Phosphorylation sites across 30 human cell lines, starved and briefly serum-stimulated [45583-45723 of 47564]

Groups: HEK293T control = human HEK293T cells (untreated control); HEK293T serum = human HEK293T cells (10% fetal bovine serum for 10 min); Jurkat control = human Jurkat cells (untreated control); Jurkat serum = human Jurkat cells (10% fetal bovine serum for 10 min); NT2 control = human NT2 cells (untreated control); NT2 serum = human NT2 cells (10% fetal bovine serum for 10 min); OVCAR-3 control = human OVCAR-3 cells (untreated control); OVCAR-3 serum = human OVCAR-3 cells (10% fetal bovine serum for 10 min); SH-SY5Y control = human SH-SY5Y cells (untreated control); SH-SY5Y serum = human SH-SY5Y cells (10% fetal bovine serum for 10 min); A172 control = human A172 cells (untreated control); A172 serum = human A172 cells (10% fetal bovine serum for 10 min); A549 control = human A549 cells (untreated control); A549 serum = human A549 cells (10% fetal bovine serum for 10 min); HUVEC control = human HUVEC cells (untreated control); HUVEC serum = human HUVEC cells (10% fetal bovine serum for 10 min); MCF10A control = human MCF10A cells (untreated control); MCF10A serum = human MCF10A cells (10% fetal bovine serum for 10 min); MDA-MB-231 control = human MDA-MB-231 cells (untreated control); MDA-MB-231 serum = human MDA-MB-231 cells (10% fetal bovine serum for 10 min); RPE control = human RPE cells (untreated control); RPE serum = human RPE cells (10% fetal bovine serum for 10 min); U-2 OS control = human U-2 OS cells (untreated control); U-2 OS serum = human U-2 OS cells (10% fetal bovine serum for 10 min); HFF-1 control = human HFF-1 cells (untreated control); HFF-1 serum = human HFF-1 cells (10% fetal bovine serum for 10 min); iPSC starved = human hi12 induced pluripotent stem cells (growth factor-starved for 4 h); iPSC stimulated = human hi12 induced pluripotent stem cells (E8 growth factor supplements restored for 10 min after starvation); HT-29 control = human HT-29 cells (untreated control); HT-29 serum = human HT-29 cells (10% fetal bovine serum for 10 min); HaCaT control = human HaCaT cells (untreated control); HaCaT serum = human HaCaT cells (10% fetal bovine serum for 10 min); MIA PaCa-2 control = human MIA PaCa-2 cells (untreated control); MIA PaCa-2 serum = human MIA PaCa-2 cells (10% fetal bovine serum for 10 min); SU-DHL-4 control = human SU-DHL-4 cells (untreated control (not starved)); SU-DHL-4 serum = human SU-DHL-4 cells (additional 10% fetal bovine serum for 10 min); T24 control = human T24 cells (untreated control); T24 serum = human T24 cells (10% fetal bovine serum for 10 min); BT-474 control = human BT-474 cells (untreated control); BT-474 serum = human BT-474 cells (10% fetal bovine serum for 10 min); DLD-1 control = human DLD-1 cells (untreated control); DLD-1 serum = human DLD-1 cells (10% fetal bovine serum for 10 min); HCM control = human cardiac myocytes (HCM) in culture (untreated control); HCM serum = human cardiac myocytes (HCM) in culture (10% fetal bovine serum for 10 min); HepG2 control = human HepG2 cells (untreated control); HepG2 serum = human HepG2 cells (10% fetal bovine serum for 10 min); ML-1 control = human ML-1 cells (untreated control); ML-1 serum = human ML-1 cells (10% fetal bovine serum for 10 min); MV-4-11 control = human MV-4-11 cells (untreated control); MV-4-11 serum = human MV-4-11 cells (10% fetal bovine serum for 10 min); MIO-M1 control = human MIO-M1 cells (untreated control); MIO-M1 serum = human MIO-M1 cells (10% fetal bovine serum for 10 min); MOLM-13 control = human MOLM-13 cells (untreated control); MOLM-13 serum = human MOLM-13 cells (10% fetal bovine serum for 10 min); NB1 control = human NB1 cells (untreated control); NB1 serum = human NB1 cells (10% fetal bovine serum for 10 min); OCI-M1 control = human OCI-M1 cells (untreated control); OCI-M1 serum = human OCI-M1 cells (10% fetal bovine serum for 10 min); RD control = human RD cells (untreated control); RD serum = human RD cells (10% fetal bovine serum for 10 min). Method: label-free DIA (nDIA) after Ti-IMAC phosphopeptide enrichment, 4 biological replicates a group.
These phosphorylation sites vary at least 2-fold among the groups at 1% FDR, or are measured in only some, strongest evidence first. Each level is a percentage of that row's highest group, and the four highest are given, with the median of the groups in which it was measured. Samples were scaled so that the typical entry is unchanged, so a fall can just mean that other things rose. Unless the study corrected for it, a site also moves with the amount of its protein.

symbol,site,accession,protein,levels
SLC12A4,Y966,Q9UP95,Solute carrier family 12 member 4,"Jurkat control (100), Jurkat serum (16)"
ZNF385A,S344,Q96PM9,Zinc finger protein 385A,"HaCaT serum (100), HaCaT control (98), OCI-M1 control (22), OCI-M1 serum (21)"
AGPS,T356,O00116,"Alkyldihydroxyacetonephosphate synthase, peroxisomal","DLD-1 control (100), DLD-1 serum (13)"
DUSP8,T363,Q13202,Dual specificity protein phosphatase 8,"DLD-1 serum (100), U-2 OS serum (58), HepG2 control (31), U-2 OS control (29), median of 8 (25)"
GFI1,S71,Q99684,Zinc finger protein Gfi-1,"MOLM-13 control (100), MOLM-13 serum (71), Jurkat control (56), MV-4-11 control (47), median of 6 (47)"
FMN2,S548,Q9NZ56,Formin-2,"HFF-1 serum (100), HFF-1 control (15)"
WASHC5,T527,Q12768,WASH complex subunit 5,"MOLM-13 control (100), MOLM-13 serum (17)"
S100A4,S14,P26447,Protein S100-A4,"HFF-1 serum (100), HFF-1 control (11)"
TANC1,T1585,Q9C0D5,Protein TANC1,"OVCAR-3 control (100), OVCAR-3 serum (11)"
LZTS1,T214,Q9Y250,Leucine zipper putative tumor suppressor 1,"HEK293T control (100), SU-DHL-4 serum (50), HEK293T serum (47), SU-DHL-4 control (16)"
ITGA5,S210,P08648,Integrin alpha-5,"HUVEC control (100), HUVEC serum (16)"
WAPL,S1017,Q7Z5K2,Wings apart-like protein homolog,"Jurkat serum (100), Jurkat control (14)"
ADGRL2,T1356,O95490,Adhesion G protein-coupled receptor L2,"SH-SY5Y control (100), SH-SY5Y serum (19)"
PCDH10,S931,Q9P2E7,Protocadherin-10,"HUVEC control (100), HUVEC serum (26), MIO-M1 control (26), MIO-M1 serum (18)"
FRMD4A,S852,Q9P2Q2,FERM domain-containing protein 4A,"A172 control (100), A172 serum (87), HCM serum (66), HCM control (15)"
TRUB1,T335,Q8WWH5,Pseudouridylate synthase TRUB1,"MOLM-13 serum (100), MOLM-13 control (12)"
ZBTB17,T119,Q13105,Zinc finger and BTB domain-containing protein 17,"iPSC stimulated (100), iPSC starved (81), A172 control (71), MIA PaCa-2 control (35), median of 6 (35)"
CNNM3,S603,Q8NE01,Metal transporter CNNM3,"iPSC stimulated (100), iPSC starved (11)"
LSM2,Y35,Q9Y333,U6 snRNA-associated Sm-like protein LSm2,"MV-4-11 serum (100), MV-4-11 control (91), MOLM-13 serum (90), MOLM-13 control (77), median of 6 (77)"
LDHA,Y145,P00338,L-lactate dehydrogenase A chain,"HepG2 control (100), OCI-M1 control (99), HepG2 serum (75), OCI-M1 serum (14)"
DUSP7,Y401,Q16829,Dual specificity protein phosphatase 7,"U-2 OS control (100), MCF10A serum (65), U-2 OS serum (36), MV-4-11 serum (33), median of 6 (33)"
HCLS1,S134,P14317,Hematopoietic lineage cell-specific protein,"Jurkat serum (100), MV-4-11 serum (95), SU-DHL-4 control (82), MV-4-11 control (73), median of 10 (51)"
TRAM2,T360 and/or S361,Q15035,Translocating chain-associated membrane protein 2,"RPE serum (100), RPE control (80), U-2 OS serum (29), U-2 OS control (22)"
INAVA,S107,Q3KP66,Innate immunity activator protein,"NT2 serum (100), DLD-1 serum (80), A549 control (70), DLD-1 control (65), median of 16 (44)"
RAB3GAP2,S459,Q9H2M9,Rab3 GTPase-activating protein non-catalytic subunit,"HEK293T control (100), HEK293T serum (72), MOLM-13 serum (39), MOLM-13 control (33), median of 6 (33)"
TRIP10,S504,Q15642,Cdc42-interacting protein 4,"MDA-MB-231 serum (100), MDA-MB-231 control (13)"
KDM3B,S1276,Q7LBC6,Lysine-specific demethylase 3B,"MOLM-13 control (100), MOLM-13 serum (17)"
PKP3,S280,Q9Y446,Plakophilin-3,"OVCAR-3 control (100), OVCAR-3 serum (59), DLD-1 control (58), HaCaT control (49), median of 8 (40)"
VPS36,S123,Q86VN1,Vacuolar protein-sorting-associated protein 36,"HT-29 serum (100), HT-29 control (83), MOLM-13 control (19), MOLM-13 serum (11)"
CENPF,S1981,P49454,Centromere protein F,"NT2 control (100), SH-SY5Y control (59), NT2 serum (40), SH-SY5Y serum (34), median of 6 (34)"
KBTBD11,Y237,O94819,Kelch repeat and BTB domain-containing protein 11,"RD control (100), RD serum (16)"
TRNP1,S224,Q6NT89,TMF-regulated nuclear protein 1,"NT2 control (100), ML-1 control (62), NT2 serum (33), iPSC starved (13), median of 6 (13)"
CCM2L,S508,Q9NUG4,Cerebral cavernous malformations 2 protein-like,"HUVEC serum (100), HUVEC control (16)"
SLCO4C1,S26,Q6ZQN7,Solute carrier organic anion transporter family member 4C1,"U-2 OS serum (100), U-2 OS control (23)"
KCNH1,S974,O95259,Voltage-gated delayed rectifier potassium channel KCNH1,"MIO-M1 serum (100), ML-1 control (99), ML-1 serum (91), A172 serum (88), median of 10 (68)"
PODXL2,S570,Q9NZ53,Podocalyxin-like protein 2,"MOLM-13 control (100), MOLM-13 serum (93), DLD-1 serum (24), MV-4-11 serum (21), median of 6 (21)"
CMKLR1,S352,Q99788,Chemerin-like receptor 1,"RPE serum (100), RPE control (18)"
RAPGEF6,S1283,Q8TEU7,Rap guanine nucleotide exchange factor 6,"OCI-M1 control (100), OCI-M1 serum (15)"
MYO9A,S1301,B2RTY4,Unconventional myosin-IXa,"MCF10A serum (100), NT2 control (84), MCF10A control (55), NT2 serum (53), median of 6 (53)"
MAP2,S862,P11137,Microtubule-associated protein 2,"RD control (100), RPE serum (91), NB1 serum (88), NB1 control (45), median of 6 (45)"
SF3B2,T315,Q13435,Splicing factor 3B subunit 2,"MDA-MB-231 serum (100), RD serum (36), MDA-MB-231 control (12), RD control (11)"
TMEM131L,Y1125,A2VDJ0,Transmembrane protein 131-like,"NT2 serum (100), NT2 control (66), HEK293T control (59), OVCAR-3 control (24), median of 10 (18)"
WDR44,T349,Q5JSH3,WD repeat-containing protein 44,"Jurkat serum (100), iPSC stimulated (98), HEK293T control (96), iPSC starved (81), median of 14 (55)"
BOP1,T197,Q14137,Ribosome biogenesis protein BOP1,"OCI-M1 control (100), OCI-M1 serum (65), OVCAR-3 control (48), OVCAR-3 serum (42), median of 6 (42)"
PSD3,S575,Q9NYI0,PH and SEC7 domain-containing protein 3,"HCM serum (100), HCM control (11)"
ELMOD3,S344,Q96FG2,ELMO domain-containing protein 3,"ML-1 serum (100), MIO-M1 serum (59), ML-1 control (46), MIO-M1 control (17)"
ZNF609,T829,O15014,Zinc finger protein 609,"HCM serum (100), OCI-M1 control (59), HCM control (35), OCI-M1 serum (30), median of 8 (27)"
PHGDH,S14,O43175,D-3-phosphoglycerate dehydrogenase,"MIO-M1 control (100), MIO-M1 serum (92), RD control (46), RD serum (11)"
CNOT4,S432,O95628,CCR4-NOT transcription complex subunit 4,"MCF10A serum (100), MCF10A control (99), HT-29 control (89), HT-29 serum (85), median of 60 (49)"
DDX3Y,T321,O15523,ATP-dependent RNA helicase DDX3Y,"SU-DHL-4 serum (100), SU-DHL-4 control (90), Jurkat control (71), MOLM-13 control (51), median of 8 (36)"
ARHGAP33,S831,O14559,Rho GTPase-activating protein 33,"MIO-M1 serum (100), MIO-M1 control (12)"
ARHGAP32,Y1702,A7KAX9,Rho GTPase-activating protein 32,"MIO-M1 control (100), MIO-M1 serum (12)"
LARP7,S249,Q4G0J3,La-related protein 7,"MIA PaCa-2 control (100), MIA PaCa-2 serum (12)"
MVB12B,T122,Q9H7P6,Multivesicular body subunit 12B,"BT-474 serum (100), BT-474 control (94), NB1 control (58), SH-SY5Y control (56), median of 12 (45)"
RASA2,S598,Q15283,Ras GTPase-activating protein 2,"NT2 control (100), NT2 serum (73), OVCAR-3 control (41), OVCAR-3 serum (33)"
HDLBP,S35,Q00341,Vigilin,"HUVEC serum (100), HUVEC control (72), MCF10A serum (43), ML-1 serum (29), median of 6 (29)"
HEATR1,S28,Q9H583,HEAT repeat-containing protein 1,"MOLM-13 control (100), MOLM-13 serum (91), OCI-M1 control (28), OCI-M1 serum (25)"
IL17RD,S654,Q8NFM7,Interleukin-17 receptor D,"SH-SY5Y control (100), SH-SY5Y serum (14)"
BEND3,S107,Q5T5X7,BEN domain-containing protein 3,"MOLM-13 control (100), MOLM-13 serum (79), SU-DHL-4 serum (18), SU-DHL-4 control (11)"
CAMK1,T323,Q14012,Calcium/calmodulin-dependent protein kinase type 1,"RPE serum (100), RPE control (14)"
PDCD6IP,S718,Q8WUM4,Programmed cell death 6-interacting protein,"MIO-M1 serum (100), SU-DHL-4 serum (38), SU-DHL-4 control (33), MIO-M1 control (12)"
CD300A,S260,Q9UGN4,CMRF35-like molecule 8,"MOLM-13 serum (100), MOLM-13 control (100), MV-4-11 control (33), MV-4-11 serum (31)"
PPP3CC,S463,P48454,Serine/threonine-protein phosphatase 2B catalytic subunit gamma isoform,"HCM control (100), HCM serum (39), DLD-1 control (24), DLD-1 serum (23)"
SDCBP2,Y5,Q9H190,Syntenin-2,"MCF10A serum (100), MCF10A control (21)"
RREB1,S111,Q92766,Ras-responsive element-binding protein 1,"MOLM-13 control (100), MOLM-13 serum (86), OCI-M1 control (46), Jurkat control (40), median of 8 (34)"
ADISSP,T147,Q9GZN8,Adipose-secreted signaling protein,"T24 serum (100), T24 control (22), MV-4-11 serum (17), MV-4-11 control (15)"
PEAK1,S1028,Q9H792,Inactive tyrosine-protein kinase PEAK1,"T24 serum (100), T24 control (38), OVCAR-3 control (24), OVCAR-3 serum (13)"
ZNF185,T63,O15231,Zinc finger protein 185,"HFF-1 control (100), HFF-1 serum (14)"
BAD,S34,Q92934,Bcl2-associated agonist of cell death,"A172 control (100), U-2 OS serum (82), U-2 OS control (59), A172 serum (11)"
SP110,S248,Q9HB58,Sp110 nuclear body protein,"SH-SY5Y serum (100), OCI-M1 serum (77), RD serum (67), SH-SY5Y control (66), median of 12 (35)"
SYNPO,S814,Q8N3V7,Synaptopodin,"ML-1 control (100), ML-1 serum (91), U-2 OS control (22), U-2 OS serum (20)"
CLSPN,S1254,Q9HAW4,Claspin,"SH-SY5Y serum (100), U-2 OS control (65), U-2 OS serum (46), HEK293T control (27), median of 6 (27)"
SNW1,T261,Q13573,SNW domain-containing protein 1,"BT-474 serum (100), BT-474 control (84), RD serum (40), DLD-1 control (37), median of 6 (37)"
CLASP2,S330,O75122,CLIP-associating protein 2,"HEK293T control (100), NT2 control (79), SH-SY5Y control (51), SH-SY5Y serum (28), median of 6 (28)"
GTPBP1,S384,O00178,GTP-binding protein 1,"DLD-1 serum (100), iPSC stimulated (55), iPSC starved (31), DLD-1 control (11)"
CAMK2D,S3,Q13557,Calcium/calmodulin-dependent protein kinase type II subunit delta,"HT-29 serum (100), HT-29 control (85), HCM control (60), HCM serum (15)"
RAD50,T935 and/or S936,Q92878,DNA repair protein RAD50,"SU-DHL-4 control (100), SU-DHL-4 serum (84), iPSC starved (55), iPSC stimulated (49), median of 6 (49)"
MAP9,S260,Q49MG5,Microtubule-associated protein 9,"Jurkat serum (100), Jurkat control (12)"
SLC38A5,S36,Q8WUX1,Sodium-coupled neutral amino acid transporter 5,"HepG2 serum (100), HepG2 control (72), MOLM-13 serum (19), MOLM-13 control (17)"
SCAF8,S617,Q9UPN6,SR-related and CTD-associated factor 8,"NT2 control (100), SH-SY5Y control (90), SU-DHL-4 control (88), SH-SY5Y serum (81), median of 60 (48)"
CEP350,S2431,Q5VT06,Centrosome-associated protein 350,"MCF10A control (100), MCF10A serum (87), MOLM-13 control (58), MOLM-13 serum (39), median of 6 (39)"
MPND,S123,Q8N594,MPN domain-containing protein,"MV-4-11 serum (100), MV-4-11 control (81), MOLM-13 control (65), MOLM-13 serum (14)"
PPP1R21,S568,Q6ZMI0,Protein phosphatase 1 regulatory subunit 21,"MDA-MB-231 serum (100), MDA-MB-231 control (14)"
DOCK6,S178,Q96HP0,Dedicator of cytokinesis protein 6,"MIA PaCa-2 control (100), MIA PaCa-2 serum (79), SU-DHL-4 control (59), T24 serum (57), median of 8 (52)"
ATF7IP,S3,Q6VMQ6,Activating transcription factor 7-interacting protein 1,"NT2 control (100), NT2 serum (42), iPSC starved (31), iPSC stimulated (18)"
HYCC1,S482,Q9BYI3,Hyccin,"SU-DHL-4 serum (100), SU-DHL-4 control (11)"
VANGL1,S339,Q8TAA9,Vang-like protein 1,"MDA-MB-231 serum (100), MDA-MB-231 control (13)"
SYNE2,T4161,Q8WXH0,Nesprin-2,"BT-474 control (100), BT-474 serum (93), OVCAR-3 control (75), OVCAR-3 serum (26)"
NAV2,S1151,Q8IVL1,Neuron navigator 2,"RD control (100), RD serum (14)"
RUSC2,S409,Q8N2Y8,AP-4 complex accessory subunit RUSC2,"OVCAR-3 serum (100), OVCAR-3 control (13)"
SCRIB,S515,Q14160,Protein scribble homolog,"NB1 serum (100), NB1 control (84), MV-4-11 serum (81), MV-4-11 control (37), median of 6 (37)"
AMPH,T280,P49418,Amphiphysin,"HEK293T control (100), HEK293T serum (13)"
TRIP12,S1427,Q14669,E3 ubiquitin-protein ligase TRIP12,"SU-DHL-4 control (100), SU-DHL-4 serum (46), SH-SY5Y serum (23), SH-SY5Y control (14)"
MBD6,S139,Q96DN6,Methyl-CpG-binding domain protein 6,"RD control (100), DLD-1 control (90), RD serum (82), MV-4-11 serum (74), median of 12 (49)"
CCT2,T246,P78371,T-complex protein 1 subunit beta,"SH-SY5Y control (100), NB1 serum (100), RD serum (91), NB1 control (65), median of 8 (24)"
GAB1,T312,Q13480,GRB2-associated-binding protein 1,"HFF-1 serum (100), HCM serum (70), HCM control (15), HFF-1 control (13)"
ZNF687,S369,Q8N1G0,Zinc finger protein 687,"iPSC stimulated (100), iPSC starved (16)"
CHD1,S1515,O14646,Chromodomain-helicase-DNA-binding protein 1,"HEK293T control (100), HEK293T serum (54), SH-SY5Y serum (39), SH-SY5Y control (25), median of 8 (22)"
FLG,S3178,P20930,Filaggrin,"OVCAR-3 control (100), OVCAR-3 serum (16)"
DIAPH3,S565,Q9NSV4,Protein diaphanous homolog 3,"T24 control (100), U-2 OS serum (38), U-2 OS control (22), T24 serum (12)"
UNC13B,S912,O14795,Protein unc-13 homolog B,"BT-474 serum (100), BT-474 control (99), HEK293T control (57), HEK293T serum (47), median of 8 (30)"
RPL23,Y38,P62829,Large ribosomal subunit protein uL14,"NB1 control (100), NB1 serum (95), HEK293T control (36), HEK293T serum (28)"
RUBCNL,S23,Q9H714,Protein associated with UVRAG as autophagy enhancer,"SU-DHL-4 serum (100), SU-DHL-4 control (17)"
PKN3,T530,Q6P5Z2,Serine/threonine-protein kinase N3,"HEK293T serum (100), HEK293T control (39), HepG2 serum (14), HepG2 control (13), median of 6 (13)"
SPEN,S1283,Q96T58,Msx2-interacting protein,"HEK293T control (100), SU-DHL-4 serum (77), SH-SY5Y control (64), SU-DHL-4 control (45), median of 12 (34)"
GPR19,T385,Q15760,Probable G-protein coupled receptor 19,"NB1 control (100), NB1 serum (18)"
RAB3GAP2,T372,Q9H2M9,Rab3 GTPase-activating protein non-catalytic subunit,"HepG2 control (100), HepG2 serum (75), NB1 control (43), NB1 serum (13)"
PLEKHG1,S1131,Q9ULL1,Pleckstrin homology domain-containing family G member 1,"ML-1 control (100), ML-1 serum (12)"
NXF1,S223,Q9UBU9,Nuclear RNA export factor 1,"SU-DHL-4 control (100), SU-DHL-4 serum (72), MOLM-13 control (28), MOLM-13 serum (27), median of 6 (27)"
CLASP2,S994,O75122,CLIP-associating protein 2,"SH-SY5Y control (100), T24 serum (69), SH-SY5Y serum (16), T24 control (11)"
AMBRA1,S269,Q9C0C7,Activating molecule in BECN1-regulated autophagy protein 1,"SH-SY5Y serum (100), SH-SY5Y control (68), U-2 OS serum (58), NT2 control (54), median of 12 (42)"
PHF2,S942,O75151,Lysine-specific demethylase PHF2,"T24 control (100), T24 serum (83), ML-1 control (54), ML-1 serum (50), median of 6 (50)"
C16orf54,S211,Q6UWD8,Transmembrane protein C16orf54,"MOLM-13 control (100), MOLM-13 serum (66), MV-4-11 control (22), MV-4-11 serum (13)"
CENPF,S1562,P49454,Centromere protein F,"MOLM-13 serum (100), MOLM-13 control (15)"
SCEL,S199,O95171,Sciellin,"HaCaT control (100), HaCaT serum (20)"
ZNF536,S405,O15090,Zinc finger protein 536,"SH-SY5Y serum (100), NB1 control (90), SH-SY5Y control (85), NB1 serum (53), median of 6 (53)"
AHNAK2,T670,Q8IVF2,Protein AHNAK2,"MCF10A control (100), RPE control (91), MCF10A serum (69), T24 serum (46), median of 6 (46)"
ANKRD46,S163,Q86W74,Ankyrin repeat domain-containing protein 46,"U-2 OS control (100), U-2 OS serum (17)"
ARHGAP39,Y387,Q9C0H5,Rho GTPase-activating protein 39,"ML-1 serum (100), HepG2 control (96), HepG2 serum (64), ML-1 control (13)"
CIMAP1A,T213,Q96PU9,Ciliary microtubule associated protein 1A,"SU-DHL-4 control (100), SU-DHL-4 serum (88), Jurkat serum (37), Jurkat control (24)"
TCP11L2,T284,Q8N4U5,T-complex protein 11-like protein 2,"MCF10A serum (100), MCF10A control (18)"
DSG2,T1065,Q14126,Desmoglein-2,"iPSC starved (100), iPSC stimulated (13)"
MLC1,S177,Q15049,Membrane protein MLC1,"MOLM-13 serum (100), MOLM-13 control (97), MV-4-11 serum (34), MV-4-11 control (32)"
C2CD3,S2148,Q4AC94,C2 domain-containing protein 3,"Jurkat serum (100), Jurkat control (13)"
GLI3,S191,P10071,Transcriptional activator GLI3,"U-2 OS serum (100), HFF-1 serum (66), U-2 OS control (39), HFF-1 control (19)"
TRAP1,Y470,Q12931,"Heat shock protein 75 kDa, mitochondrial","HT-29 control (100), HEK293T serum (99), HT-29 serum (66), HEK293T control (13)"
PCF11,S756,O94913,Pre-mRNA cleavage complex 2 protein Pcf11,"BT-474 control (100), BT-474 serum (92), T24 control (60), MIO-M1 serum (45), median of 8 (26)"
PDGFRB,Y751,P09619,Platelet-derived growth factor receptor beta,"U-2 OS serum (100), U-2 OS control (16)"
TACC2,S569,O95359,Transforming acidic coiled-coil-containing protein 2,"OVCAR-3 serum (100), OVCAR-3 control (17)"
SCAF11,S882,Q99590,Protein SCAF11,"SU-DHL-4 control (100), SU-DHL-4 serum (90), T24 serum (33), T24 control (13)"
PALB2,S382,Q86YC2,Partner and localizer of BRCA2,"SU-DHL-4 control (100), SU-DHL-4 serum (58), NT2 control (27), NT2 serum (16)"
FAF2,S355,Q96CS3,FAS-associated factor 2,"MCF10A serum (100), MCF10A control (53), NB1 serum (33), NB1 control (33), median of 8 (31)"
EPHA2,Y960,P29317,Ephrin type-A receptor 2,"HepG2 control (100), HepG2 serum (92), HT-29 control (53), HT-29 serum (45), median of 6 (45)"
AKAP12,T295,Q02952,A-kinase anchor protein 12,"HFF-1 control (100), HFF-1 serum (31), RD control (18), RD serum (13)"
PITPNC1,S176,Q9UKF7,Cytoplasmic phosphatidylinositol transfer protein 1,"SU-DHL-4 control (100), SU-DHL-4 serum (93), iPSC stimulated (30), iPSC starved (23)"
ZBTB3,S188,Q9H5J0,Zinc finger and BTB domain-containing protein 3,"iPSC stimulated (100), iPSC starved (76), NT2 serum (29), NT2 control (16)"
C6orf132,Y553,Q5T0Z8,Uncharacterized protein C6orf132,"NT2 serum (100), NT2 control (29), HT-29 serum (21), HT-29 control (16)"
EPB41L4A,S389,Q9HCS5,Band 4.1-like protein 4A,"MCF10A control (100), HaCaT control (85), NB1 control (78), T24 control (66), median of 12 (56)"
MRPL22,T205,Q9NWU5,Large ribosomal subunit protein uL22m,"MCF10A control (100), MCF10A serum (84), HCM serum (33), HCM control (26)"
ICE1,S1895,Q9Y2F5,Little elongation complex subunit 1,"HFF-1 serum (100), HFF-1 control (13)"
ACTN4,T844,O43707,Alpha-actinin-4,"RPE control (100), RPE serum (91), OVCAR-3 serum (35), OVCAR-3 control (15)"